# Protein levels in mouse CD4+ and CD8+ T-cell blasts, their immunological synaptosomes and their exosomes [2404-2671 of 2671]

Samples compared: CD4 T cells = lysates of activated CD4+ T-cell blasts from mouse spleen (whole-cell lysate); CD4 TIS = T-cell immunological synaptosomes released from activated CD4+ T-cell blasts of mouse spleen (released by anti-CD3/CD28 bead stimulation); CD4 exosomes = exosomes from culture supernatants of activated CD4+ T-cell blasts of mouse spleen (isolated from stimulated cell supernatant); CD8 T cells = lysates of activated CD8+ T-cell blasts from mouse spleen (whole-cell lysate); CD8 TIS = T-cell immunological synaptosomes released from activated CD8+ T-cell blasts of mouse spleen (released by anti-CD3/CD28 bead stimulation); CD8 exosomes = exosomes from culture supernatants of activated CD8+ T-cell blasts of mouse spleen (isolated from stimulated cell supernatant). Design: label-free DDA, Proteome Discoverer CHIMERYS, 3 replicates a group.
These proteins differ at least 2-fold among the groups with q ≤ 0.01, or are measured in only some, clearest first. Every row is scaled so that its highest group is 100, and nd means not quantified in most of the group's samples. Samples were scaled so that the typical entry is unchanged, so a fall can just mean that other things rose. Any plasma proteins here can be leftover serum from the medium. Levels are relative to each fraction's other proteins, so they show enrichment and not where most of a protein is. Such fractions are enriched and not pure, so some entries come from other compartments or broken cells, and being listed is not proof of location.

| symbol | name | CD4 T cells | CD4 TIS | CD4 exosomes | CD8 T cells | CD8 TIS | CD8 exosomes |
| --- | --- | --- | --- | --- | --- | --- | --- |
| Dcun1d5 | DCN1-like protein 5 | 100 | nd | nd | 87 | nd | 25 |
| Ipo8 | Importin-8 | 99 | 61 | nd | 100 | 22 | 24 |
| Slc9a6 | Sodium/hydrogen exchanger 6 | 37 | nd | 100 | 27 | 68 | nd |
| Acads | Short-chain specific acyl-CoA dehydrogenase, mitochondrial | 67 | nd | 100 | 67 | nd | 36 |
| Slfn1 | Schlafen family member 1 | 92 | 100 | 89 | 36 | 54 | 44 |
| Sec23b | Protein transport protein Sec23B | 41 | 23 | 100 | 36 | 27 | 72 |
| Ythdf1 | YTH domain-containing family protein 1 | 94 | nd | 26 | 100 | nd | nd |
| S1pr4 | Sphingosine 1-phosphate receptor 4 | 32 | 100 | 48 | 31 | 52 | 35 |
| Dcp1a | mRNA-decapping enzyme 1A | 34 | 54 | 91 | 62 | 100 | 26 |
| Frs2 | Fibroblast growth factor receptor substrate 2 | 40 | 100 | 49 | 38 | 54 | 83 |
| Ppp2r2a | Serine/threonine-protein phosphatase 2A 55 kDa regulatory subunit B alpha isoform | 23 | 46 | 35 | 28 | 100 | 29 |
| Cnot11 | CCR4-NOT transcription complex subunit 11 | 54 | 38 | 100 | 41 | 72 | 34 |
| Abcf1 | ATP-binding cassette sub-family F member 1 | 62 | 26 | 50 | 74 | 100 | 28 |
| Rpl5 | Large ribosomal subunit protein uL18 | 69 | 44 | 43 | 96 | 43 | 100 |
| Eef1g | Elongation factor 1-gamma | 42 | 37 | 100 | 52 | 82 | 43 |
| Pgm1 | Phosphoglucomutase-1 | 46 | 81 | 100 | 54 | 95 | 97 |
| Rpl27 | Large ribosomal subunit protein eL27 | 86 | 43 | 33 | 100 | 43 | 91 |
| Ddx3x | ATP-dependent RNA helicase DDX3X | 97 | 36 | 86 | 100 | 77 | 49 |
| Wdfy1 | WD repeat and FYVE domain-containing protein 1 | 34 | nd | nd | 36 | nd | 100 |
| Lamtor3 | Ragulator complex protein LAMTOR3 | 42 | 66 | 100 | 24 | 90 | 43 |
| Stag1 | Cohesin subunit SA-1 | 43 | 100 | 58 | 51 | nd | nd |
| Limd1 | LIM domain-containing protein 1 | nd | 100 | nd | nd | 38 | nd |
| Ldha | L-lactate dehydrogenase A chain | 65 | 77 | 47 | 70 | 39 | 100 |
| Tspan31 | Tetraspanin-31 | nd | nd | 100 | nd | nd | 23 |
| Nlrc3 | Protein NLRC3 | nd | 100 | 13 | 29 | 15 | 20 |
| Bin2 | Bridging integrator 2 | 37 | 100 | 72 | 32 | 94 | 35 |
| Birc2 | Baculoviral IAP repeat-containing protein 2 | 97 | nd | 28 | 100 | nd | nd |
| Tfam | Transcription factor A, mitochondrial | 73 | 44 | 100 | 57 | 81 | 28 |
| Pde3b | cGMP-inhibited 3',5'-cyclic phosphodiesterase 3B | 58 | nd | nd | 100 | 26 | nd |
| Zpr1 | Zinc finger protein ZPR1 | 32 | 100 | 34 | 62 | 69 | 34 |
| Cyp20a1 | Cytochrome P450 20A1 | 40 | nd | nd | 29 | 34 | 100 |
| Hacd3 | Very-long-chain (3R)-3-hydroxyacyl-CoA dehydratase 3 | 58 | nd | 100 | 40 | 66 | nd |
| Slx9 | Ribosome biogenesis protein SLX9 homolog | 29 | nd | nd | 100 | nd | nd |
| Rpl6 | Large ribosomal subunit protein eL6 | 94 | 58 | 47 | 100 | 90 | 57 |
| Myo5a | Unconventional myosin-Va | 41 | nd | nd | 46 | 28 | 100 |
| Dhps | Deoxyhypusine synthase | 35 | nd | 27 | 100 | nd | nd |
| Rnpep | Aminopeptidase B | 41 | 95 | 70 | 56 | 100 | 50 |
| Cct6a | T-complex protein 1 subunit zeta | 79 | 51 | 48 | 87 | 60 | 100 |
| Ppp2r1b | Serine/threonine-protein phosphatase 2A 65 kDa regulatory subunit A beta isoform | 37 | 100 | 24 | 42 | 55 | 52 |
| Chp1 | Calcineurin B homologous protein 1 | 46 | 30 | 81 | nd | 77 | 100 |
| Dcaf7 | DDB1- and CUL4-associated factor 7 | 51 | 100 | nd | 33 | nd | nd |
| Tbxa2r | Thromboxane A2 receptor | nd | 100 | 18 | nd | 36 | 51 |
| Mapk1 | Mitogen-activated protein kinase 1 | 39 | 43 | 100 | 36 | 41 | 32 |
| Pithd1 | PITH domain-containing protein 1 | 52 | nd | nd | 45 | 28 | 100 |
| Cct8 | T-complex protein 1 subunit theta | 66 | 48 | 44 | 72 | 43 | 100 |
| Hsp90aa1 | Heat shock protein HSP 90-alpha | 68 | 43 | 69 | 80 | 70 | 100 |
| Ptpn9 | Tyrosine-protein phosphatase non-receptor type 9 | 100 | nd | nd | 31 | nd | nd |
| Otub1 | Ubiquitin thioesterase OTUB1 | 93 | 92 | 29 | 89 | 40 | 100 |
| Rad50 | DNA repair protein RAD50 | 39 | 25 | 100 | 35 | 40 | 41 |
| Mthfd1 | C-1-tetrahydrofolate synthase, cytoplasmic | 76 | 91 | 47 | 83 | 100 | 53 |
| Tmco1 | Calcium load-activated calcium channel | 85 | nd | 71 | 100 | 49 | 33 |
| Copb1 | Coatomer subunit beta | 70 | 100 | 29 | 65 | 54 | 72 |
| Rnf20 | E3 ubiquitin-protein ligase BRE1A | 100 | 52 | 95 | 61 | 55 | 28 |
| Eef1a1 | Elongation factor 1-alpha 1 | 63 | 54 | 46 | 62 | 100 | 34 |
| Igf1r | Insulin-like growth factor 1 receptor | nd | 100 | 27 | nd | nd | nd |
| Lss | Lanosterol synthase | 100 | 28 | 25 | 99 | 25 | 56 |
| Cnot1 | CCR4-NOT transcription complex subunit 1 | 90 | 31 | 100 | 89 | 52 | 76 |
| Pgrmc2 | Membrane-associated progesterone receptor component 2 | 100 | 27 | 77 | 96 | 48 | 44 |
| Mettl26 | Methyltransferase-like 26 | 44 | nd | nd | 36 | nd | 100 |
| Kcna3 | Potassium voltage-gated channel subfamily A member 3 | nd | 100 | 36 | nd | 37 | 84 |
| Vcl | Vinculin | 46 | 27 | 47 | 77 | 63 | 100 |
| Fkbp1a | Peptidyl-prolyl cis-trans isomerase FKBP1A | 47 | 77 | 100 | 30 | 57 | 49 |
| Pygb | Glycogen phosphorylase, brain form | 83 | 62 | 79 | 77 | 100 | 32 |
| Ppp3cc | Serine/threonine-protein phosphatase 2B catalytic subunit gamma isoform | 35 | nd | nd | 41 | nd | 100 |
| Ndufs3 | NADH dehydrogenase [ubiquinone] iron-sulfur protein 3, mitochondrial | 67 | 100 | 29 | 58 | 32 | 30 |
| Ube3d | E3 ubiquitin-protein ligase E3D | 50 | 100 | nd | 40 | nd | 88 |
| Scaf8 | SR-related and CTD-associated factor 8 | 100 | 41 | nd | 68 | nd | 50 |
| Mrps34 | Small ribosomal subunit protein mS34 | 100 | 39 | 38 | 83 | 82 | 29 |
| Frg1 | Protein FRG1 | 100 | nd | nd | 84 | nd | 29 |
| Pigs | GPI-anchor transamidase component PIGS | 62 | 38 | 100 | 76 | 58 | 31 |
| Far1 | Fatty acyl-CoA reductase 1 | 82 | 33 | 46 | 100 | 52 | 60 |
| Fam234a | Protein FAM234A | nd | 96 | 27 | nd | 47 | 100 |
| Exosc10 | Exosome complex component 10 | 61 | 27 | 93 | 64 | 100 | nd |
| Rpl35 | Large ribosomal subunit protein uL29 | 90 | 37 | 69 | 100 | 60 | 40 |
| Cnot3 | CCR4-NOT transcription complex subunit 3 | 80 | nd | nd | 100 | nd | 30 |
| Pom121 | Nuclear envelope pore membrane protein POM 121 | 40 | nd | 100 | 30 | nd | nd |
| Arcn1 | Coatomer subunit delta | 98 | 41 | 94 | 100 | 57 | 70 |
| Tpt1 | Translationally-controlled tumor protein | 82 | 26 | 39 | 100 | 63 | 67 |
| Cad | Multifunctional protein CAD | 51 | 32 | 57 | 58 | 100 | 35 |
| Chm | Rab proteins geranylgeranyltransferase component A 1 | 100 | 40 | 93 | 93 | 73 | 26 |
| Mad1l1 | Mitotic spindle assembly checkpoint protein MAD1 | 50 | 85 | 100 | 53 | 55 | 28 |
| Rpl36 | Large ribosomal subunit protein eL36 | 77 | 27 | 52 | 100 | 60 | 91 |
| Morf4l2 | Mortality factor 4-like protein 2 | 97 | 36 | 43 | 100 | 64 | 39 |
| Napa | Alpha-soluble NSF attachment protein | 34 | 49 | 41 | 35 | 37 | 100 |
| Add3 | Gamma-adducin | 56 | 100 | 33 | 33 | 67 | 39 |
| Ppp1r7 | Protein phosphatase 1 regulatory subunit 7 | 47 | 44 | 100 | 43 | 38 | 54 |
| Ppat | Amidophosphoribosyltransferase | 86 | 95 | 38 | 100 | 69 | 49 |
| Rcn1 | Reticulocalbin-1 | 69 | nd | 100 | 27 | nd | nd |
| Nup210 | Nuclear pore membrane glycoprotein 210 | 100 | 52 | 82 | 80 | 43 | 86 |
| Yipf4 | Protein YIPF4 | 43 | nd | nd | 34 | nd | 100 |
| Pfn1 | Profilin-1 | 63 | 100 | 35 | 56 | 95 | 56 |
| Capza1 | F-actin-capping protein subunit alpha-1 | 35 | 70 | 45 | 33 | 40 | 100 |
| Vps35 | Vacuolar protein sorting-associated protein 35 | 86 | 93 | 28 | 84 | 31 | 100 |
| Adh5 | Alcohol dehydrogenase class-3 | 100 | 86 | 37 | 76 | 84 | 86 |
| Dctn4 | Dynactin subunit 4 | 38 | nd | nd | 44 | nd | 100 |
| Eif4b | Eukaryotic translation initiation factor 4B | 34 | 42 | 100 | 51 | 71 | 42 |
| Top3b | DNA topoisomerase 3-beta-1 | nd | 73 | 96 | 33 | 100 | nd |
| Cog7 | Conserved oligomeric Golgi complex subunit 7 | 88 | nd | 67 | 100 | 41 | 42 |
| Rars1 | Arginine--tRNA ligase, cytoplasmic | 95 | 34 | 71 | 100 | 69 | 70 |
| Map2k3 | Dual specificity mitogen-activated protein kinase kinase 3 | 98 | 34 | nd | 100 | 28 | 47 |
| Piezo1 | Piezo-type mechanosensitive ion channel component 1 | 41 | 69 | 33 | 44 | 39 | 100 |
| Rplp0 | Large ribosomal subunit protein uL10 | 85 | 36 | 54 | 88 | 100 | 54 |
| Traf3 | TNF receptor-associated factor 3 | nd | 42 | 99 | nd | 100 | 30 |
| Park7 | Parkinson disease protein 7 homolog | 57 | 70 | 53 | 63 | 100 | 44 |
| Top1 | DNA topoisomerase 1 | 98 | 35 | 57 | 100 | 50 | 63 |
| Rp2 | Protein XRP2 | nd | 57 | 100 | nd | 96 | 51 |
| Plec | Plectin | 63 | 53 | 72 | 46 | 100 | 33 |
| Usp9x | Ubiquitin carboxyl-terminal hydrolase 9X | 56 | 45 | 36 | 69 | 45 | 100 |
| Naga | Alpha-N-acetylgalactosaminidase | 28 | 100 | nd | nd | nd | nd |
| Eif2s3x | Eukaryotic translation initiation factor 2 subunit 3, X-linked | 93 | 30 | 83 | 100 | 57 | 72 |
| Acat2 | Acetyl-CoA acetyltransferase, cytosolic | 45 | 49 | 41 | 48 | 38 | 100 |
| Ptgr3 | Prostaglandin reductase-3 | 100 | nd | nd | 33 | nd | nd |
| Khdrbs1 | KH domain-containing, RNA-binding, signal transduction-associated protein 1 | 66 | 53 | 84 | 57 | 43 | 100 |
| Themis | Protein THEMIS | 32 | 50 | 46 | 38 | 100 | 28 |
| Tango2 | Transport and Golgi organization 2 homolog | 34 | nd | 65 | 28 | 100 | nd |
| Il6st | Interleukin-6 receptor subunit beta | 57 | 100 | 33 | 48 | nd | 67 |
| Atp6v1a | V-type proton ATPase catalytic subunit A | 42 | 31 | 67 | 46 | 100 | 47 |
| Nubp1 | Cytosolic Fe-S cluster assembly factor NUBP1 | 38 | 61 | 96 | 48 | 100 | 48 |
| Cyb5r3 | NADH-cytochrome b5 reductase 3 | 100 | 36 | 50 | 100 | 30 | 41 |
| Cul5 | Cullin-5 | 40 | 100 | 31 | 38 | 90 | 81 |
| Ano10 | Anoctamin-10 | 30 | nd | nd | nd | nd | 100 |
| Atp6v1c1 | V-type proton ATPase subunit C 1 | 97 | 69 | 30 | 100 | 45 | 76 |
| Nedd4 | E3 ubiquitin-protein ligase NEDD4 | 32 | nd | nd | 100 | nd | 37 |
| Sar1a | Small COPII coat GTPase SAR1A | 35 | 47 | nd | 43 | 100 | 76 |
| Itih5 | Inter-alpha-trypsin inhibitor heavy chain H5 | 49 | 100 | 45 | 62 | 30 | 65 |
| Cdc20 | Cell division cycle protein 20 homolog | 75 | nd | 100 | 48 | nd | 44 |
| Cd101 | Immunoglobulin superfamily member 2 | 32 | nd | 33 | 34 | 100 | 62 |
| Sh3d21 | SH3 domain-containing protein 21 | 44 | 100 | 54 | 44 | 55 | 99 |
| Lta4h | Leukotriene A-4 hydrolase | 100 | 63 | 64 | 58 | 44 | 62 |
| Itga5 | Integrin alpha-5 | nd | 32 | 67 | nd | 100 | 29 |
| Clec2i | C-type lectin domain family 2 member I | nd | 37 | 100 | nd | 93 | 61 |
| Bcr | Breakpoint cluster region protein | nd | 72 | nd | 32 | 100 | nd |
| Tpi1 | Triosephosphate isomerase | 39 | 42 | 100 | 44 | 93 | 56 |
| Kansl1 | KAT8 regulatory NSL complex subunit 1 | 67 | nd | nd | 36 | nd | 100 |
| Eif5b | Eukaryotic translation initiation factor 5B | 83 | 79 | 47 | 100 | 96 | 46 |
| Sirt2 | NAD-dependent protein deacetylase sirtuin-2 | 37 | 46 | nd | 30 | nd | 100 |
| Rps9 | Small ribosomal subunit protein uS4 | 76 | 45 | 99 | 83 | 100 | 92 |
| Ndufb7 | NADH dehydrogenase [ubiquinone] 1 beta subcomplex subunit 7 | 100 | 33 | nd | 48 | nd | nd |
| Cfap20 | Cilia- and flagella-associated protein 20 | 97 | 71 | 39 | 100 | 37 | 77 |
| Ahcyl1 | S-adenosylhomocysteine hydrolase-like protein 1 | 51 | 100 | 40 | 44 | 36 | 98 |
| Polr2h | DNA-directed RNA polymerases I, II, and III subunit RPABC3 | 100 | 45 | 31 | 86 | 56 | 32 |
| Lamtor1 | Ragulator complex protein LAMTOR1 | 37 | 69 | 100 | 32 | 74 | 62 |
| Slc7a6 | Y+L amino acid transporter 2 | nd | 28 | 100 | nd | 73 | 45 |
| Cops7b | COP9 signalosome complex subunit 7b | 85 | 100 | 35 | 96 | 39 | 80 |
| Nutf2 | Nuclear transport factor 2 | 96 | 51 | 77 | 100 | 40 | 65 |
| Ercc6l | DNA excision repair protein ERCC-6-like | 100 | nd | nd | 58 | nd | 32 |
| Ap1g1 | AP-1 complex subunit gamma-1 | 39 | 40 | 80 | 35 | 38 | 100 |
| Slc19a1 | Reduced folate transporter | nd | 100 | 60 | nd | 34 | 79 |
| Tpp2 | Tripeptidyl-peptidase 2 | 99 | 42 | 89 | 86 | 73 | 100 |
| Csnk2b | Casein kinase II subunit beta | 35 | 38 | 87 | 38 | 56 | 100 |
| Rpl14 | Large ribosomal subunit protein eL14 | 90 | 41 | 89 | 94 | 100 | 81 |
| Upf1 | Regulator of nonsense transcripts 1 | 93 | 35 | 41 | 100 | 80 | 50 |
| Ppp3r1 | Calcineurin subunit B type 1 | 35 | 94 | 51 | 32 | 35 | 100 |
| Tspan13 | Tetraspanin-13 | nd | 27 | 100 | nd | 56 | 98 |
| Phlda3 | Pleckstrin homology-like domain family A member 3 | 92 | nd | 42 | 100 | nd | 47 |
| Ide | Insulin-degrading enzyme | 59 | 71 | 46 | 84 | 59 | 100 |
| Atg5 | Autophagy protein 5 | 41 | 100 | nd | 44 | nd | nd |
| Rpl34 | Large ribosomal subunit protein eL34 | 100 | 42 | 86 | 96 | 96 | 76 |
| Psma6 | Proteasome subunit alpha type-6 | 86 | 48 | 65 | 100 | 48 | 99 |
| Tspan3 | Tetraspanin-3 | 41 | nd | nd | 48 | nd | 100 |
| Rps20 | Small ribosomal subunit protein uS10 | 99 | 41 | 45 | 100 | 61 | 67 |
| Ipo7 | Importin-7 | 74 | 43 | 32 | 100 | 70 | 86 |
| Psmd14 | 26S proteasome non-ATPase regulatory subunit 14 | 63 | 46 | 100 | 67 | 96 | 86 |
| Adsl | Adenylosuccinate lyase | 67 | 43 | 59 | 82 | 51 | 100 |
| Oxsr1 | Serine/threonine-protein kinase OSR1 | 62 | 100 | 41 | 65 | 82 | 83 |
| Msra | Mitochondrial peptide methionine sulfoxide reductase | 83 | 92 | 100 | 56 | 75 | 33 |
| Hdac2 | Histone deacetylase 2 | 46 | 100 | 68 | 45 | 87 | 41 |
| Ythdc2 | 3'-5' RNA helicase YTHDC2 | 33 | 93 | 42 | 42 | 43 | 100 |
| Hycc2 | Hyccin 2 | nd | 90 | 61 | nd | 100 | 46 |
| Dhrs7b | Dehydrogenase/reductase SDR family member 7B | 70 | 34 | nd | 100 | nd | 93 |
| Myh9 | Myosin-9 | 69 | 68 | 44 | 61 | 100 | 59 |
| Rpl11 | Large ribosomal subunit protein uL5 | 99 | 41 | 72 | 86 | 100 | 57 |
| Ubr4 | E3 ubiquitin-protein ligase UBR4 | 45 | 90 | 100 | 45 | 98 | 95 |
| Swi5 | DNA repair protein SWI5 homolog | 54 | nd | nd | 34 | nd | 100 |
| Isca2 | Iron-sulfur cluster assembly 2 homolog, mitochondrial | 42 | nd | nd | 64 | nd | 100 |
| Myl12b | Myosin regulatory light chain 12B | 97 | 100 | 34 | 94 | 62 | 73 |
| Pip5k1c | Phosphatidylinositol 4-phosphate 5-kinase type-1 gamma | nd | 100 | 43 | nd | 41 | nd |
| Fbxo3 | F-box only protein 3 | 47 | 100 | nd | 51 | nd | 75 |
| Rnh1 | Ribonuclease inhibitor | 71 | 100 | 34 | 83 | 83 | 73 |
| Vbp1 | Prefoldin subunit 3 | 39 | 39 | 74 | 39 | 100 | 42 |
| Acadvl | Very long-chain specific acyl-CoA dehydrogenase, mitochondrial | 85 | 43 | 100 | 63 | 80 | 39 |
| Gvin1 | Interferon-induced very large GTPase 1 | 100 | 77 | 47 | 88 | 89 | 38 |
| Cep170 | Centrosomal protein of 170 kDa | 36 | 100 | 85 | 39 | 85 | 54 |
| Pgam1 | Phosphoglycerate mutase 1 | 47 | 58 | 58 | 66 | 81 | 100 |
| Chd1 | Chromodomain-helicase-DNA-binding protein 1 | 100 | nd | nd | 86 | nd | 43 |
| Pdhx | Pyruvate dehydrogenase protein X component, mitochondrial | 100 | 95 | nd | 67 | 35 | nd |
| Aldoc | Fructose-bisphosphate aldolase C | 67 | 100 | 68 | 54 | 37 | 97 |
| Dpf2 | Zinc finger protein ubi-d4 | 100 | nd | 45 | 49 | nd | 40 |
| Pi4k2b | Phosphatidylinositol 4-kinase type 2-beta | 39 | 64 | 100 | 39 | 79 | 48 |
| Asf1a | Histone chaperone ASF1A | 100 | 44 | nd | 85 | nd | nd |
| Psmb10 | Proteasome subunit beta type-10 | 86 | 40 | 84 | 100 | 77 | 59 |
| Dpy19l1 | Protein C-mannosyl-transferase DPY19L1 | nd | nd | 100 | nd | nd | 36 |
| Rpl35a | Large ribosomal subunit protein eL33 | 81 | 48 | 55 | 99 | 100 | 49 |
| Eif2a | Eukaryotic translation initiation factor 2A | 86 | 39 | 59 | 100 | 36 | 84 |
| Ipo4 | Importin-4 | 70 | 37 | 36 | 100 | 66 | 88 |
| Lypla1 | Acyl-protein thioesterase 1 | 42 | 90 | 58 | 45 | 100 | 60 |
| Tbc1d15 | TBC1 domain family member 15 | 100 | 90 | 73 | 78 | 37 | 44 |
| Postn | Periostin | 43 | nd | nd | 60 | nd | 100 |
| Rpl30 | Large ribosomal subunit protein eL30 | 56 | 41 | 71 | 60 | 100 | 46 |
| Ckap2 | Cytoskeleton-associated protein 2 | 100 | nd | nd | 66 | nd | 44 |
| Bag6 | Large proline-rich protein BAG6 | 88 | 45 | nd | 98 | 100 | 44 |
| Chchd3 | MICOS complex subunit Mic19 | 100 | 59 | nd | 99 | 50 | 41 |
| Xpo7 | Exportin-7 | 45 | 37 | 63 | 53 | 50 | 100 |
| Hmbs | Porphobilinogen deaminase | 47 | 98 | 78 | 45 | 73 | 100 |
| Stip1 | Stress-induced-phosphoprotein 1 | 84 | 43 | 100 | 77 | 97 | 63 |
| Dync1li1 | Cytoplasmic dynein 1 light intermediate chain 1 | 94 | 39 | 44 | 100 | 37 | 99 |
| Hsdl1 | Inactive hydroxysteroid dehydrogenase-like protein 1 | 100 | nd | nd | 44 | nd | nd |
| Pdcl | Phosducin-like protein | 43 | nd | nd | 49 | nd | 100 |
| Ddx1 | ATP-dependent RNA helicase DDX1 | 88 | 41 | 74 | 86 | 100 | 49 |
| Atic | Bifunctional purine biosynthesis protein ATIC | 95 | 100 | 50 | 89 | 73 | 75 |
| Rpap3 | RNA polymerase II-associated protein 3 | 100 | nd | nd | 84 | nd | 45 |
| Yars1 | Tyrosine--tRNA ligase, cytoplasmic | 73 | 47 | 72 | 98 | 92 | 100 |
| Sbds | Ribosome maturation protein SBDS | 83 | 100 | 44 | 80 | 59 | 52 |
| Afdn | Afadin | nd | 35 | 100 | nd | 97 | nd |
| Adam9 | Disintegrin and metalloproteinase domain-containing protein 9 | nd | 100 | 92 | nd | 85 | 40 |
| Ube2v2 | Ubiquitin-conjugating enzyme E2 variant 2 | 47 | 100 | 77 | 47 | 78 | 58 |
| Arl5a | ADP-ribosylation factor-like protein 5A | nd | 87 | nd | 41 | nd | 100 |
| Srp19 | Signal recognition particle 19 kDa protein | 73 | nd | nd | 100 | nd | 42 |
| Dnajb1 | DnaJ homolog subfamily B member 1 | 100 | 89 | 45 | 94 | 60 | 62 |
| Laptm5 | Lysosomal-associated transmembrane protein 5 | nd | 12 | 100 | nd | 31 | 42 |
| Mrps26 | Small ribosomal subunit protein mS26 | 100 | nd | nd | 98 | nd | 43 |
| Tmem106b | Transmembrane protein 106B | nd | nd | 54 | nd | 100 | nd |
| Mocs1 | Molybdenum cofactor biosynthesis protein 1 | nd | 35 | 69 | nd | 100 | 55 |
| Cux1 | Protein CASP | nd | 26 | 73 | nd | 100 | nd |
| Ppp2r1a | Serine/threonine-protein phosphatase 2A 65 kDa regulatory subunit A alpha isoform | 49 | 76 | 81 | 44 | 100 | 53 |
| Trappc5 | Trafficking protein particle complex subunit 5 | 42 | 44 | 63 | 42 | 43 | 100 |
| Pcbp2 | Poly(rC)-binding protein 2 | 100 | 50 | 86 | 99 | 86 | 60 |
| Arl8b | ADP-ribosylation factor-like protein 8B | 44 | 41 | 74 | 63 | 100 | 77 |
| Txnl4a | Thioredoxin-like protein 4A | 42 | nd | 100 | 42 | 63 | nd |
| Crocc | Rootletin | 100 | nd | 22 | 82 | 30 | 47 |
| P4ha1 | Prolyl 4-hydroxylase subunit alpha-1 | 93 | nd | 57 | 100 | 37 | 58 |
| Fignl1 | Fidgetin-like protein 1 | nd | 91 | 33 | nd | 31 | 100 |
| Il15ra | Interleukin-15 receptor subunit alpha | nd | nd | nd | 47 | nd | 100 |
| Tmem230 | Transmembrane protein 230 | nd | nd | 100 | nd | 96 | 49 |
| Tmx4 | Thioredoxin-related transmembrane protein 4 | 100 | nd | 44 | 67 | nd | nd |
| Lgals1 | Galectin-1 | 62 | 76 | 57 | 100 | 84 | 48 |
| Acp3 | Prostatic acid phosphatase | nd | 74 | nd | nd | 100 | 44 |
| Fh | Fumarate hydratase, mitochondrial | 100 | 51 | 87 | 95 | 74 | 45 |
| Lmnb2 | Lamin-B2 | 100 | 48 | 48 | 58 | 47 | nd |
| Slc25a22 | Mitochondrial glutamate carrier 1 | 100 | 44 | nd | 84 | nd | nd |
| Slc52a3 | Solute carrier family 52, riboflavin transporter, member 3 | nd | 48 | 100 | nd | 70 | nd |
| Mcl1 | Induced myeloid leukemia cell differentiation protein Mcl-1 homolog | 98 | nd | 98 | 100 | 90 | 45 |
| Pogz | Pogo transposable element with ZNF domain | 52 | nd | nd | 100 | nd | 50 |
| Cct7 | T-complex protein 1 subunit eta | 66 | 48 | 64 | 73 | 67 | 100 |
| Osbpl8 | Oxysterol-binding protein-related protein 8 | 52 | nd | nd | 100 | nd | 50 |
| Ubl3 | Ubiquitin-like protein 3 | nd | 50 | 100 | nd | 100 | 57 |
| Vps26b | Vacuolar protein sorting-associated protein 26B | 56 | 49 | 100 | 55 | 82 | 61 |
| Zdhhc5 | Palmitoyltransferase ZDHHC5 | nd | 56 | 100 | nd | 67 | 46 |
| Tmem115 | Transmembrane protein 115 | 48 | nd | nd | 61 | nd | 100 |
| Poldip3 | Polymerase delta-interacting protein 3 | 100 | nd | nd | 64 | nd | nd |
| Sppl2a | Signal peptide peptidase-like 2A | nd | 90 | 69 | nd | 100 | 79 |
| Dynll1 | Dynein light chain 1, cytoplasmic | 40 | nd | nd | 43 | 100 | nd |
| Fiz1 | Flt3-interacting zinc finger protein 1 | 71 | nd | nd | 86 | nd | 100 |
| Thap12 | 52 kDa repressor of the inhibitor of the protein kinase | 82 | 72 | nd | 100 | nd | 54 |
| Tbrg4 | FAST kinase domain-containing protein 4 | 61 | nd | nd | 100 | nd | nd |
| Crlf2 | Cytokine receptor-like factor 2 | nd | 47 | 66 | nd | 100 | 51 |
| Nf2 | Merlin | nd | 73 | 61 | nd | 100 | 55 |
| Qsox1 | Sulfhydryl oxidase 1 | nd | 56 | 71 | nd | 100 | 53 |
| Fxyd5 | FXYD domain-containing ion transport regulator 5 | nd | 84 | 54 | nd | 62 | 100 |
| Sympk | Symplekin | 100 | nd | nd | 86 | nd | nd |
| Prr11 | Proline-rich protein 11 | 100 | nd | nd | 98 | nd | 70 |
| Bccip | BRCA2 and CDKN1A-interacting protein | 84 | 100 | nd | 93 | 84 | 73 |
| Caskin2 | Caskin-2 | nd | nd | 100 | nd | 89 | nd |
| Gcat | 2-amino-3-ketobutyrate coenzyme A ligase, mitochondrial | 94 | 89 | nd | 85 | nd | 100 |
| Slco4a1 | Solute carrier organic anion transporter family member 4A1 | nd | nd | 100 | nd | 92 | nd |
| Nup160 | Nuclear pore complex protein Nup160 | 98 | nd | nd | 100 | nd | nd |
| Rps21 | Small ribosomal subunit protein eS21 | 100 | nd | nd | 98 | nd | nd |
| Fcer1g | High affinity immunoglobulin epsilon receptor subunit gamma | nd | nd | 100 | nd | nd | nd |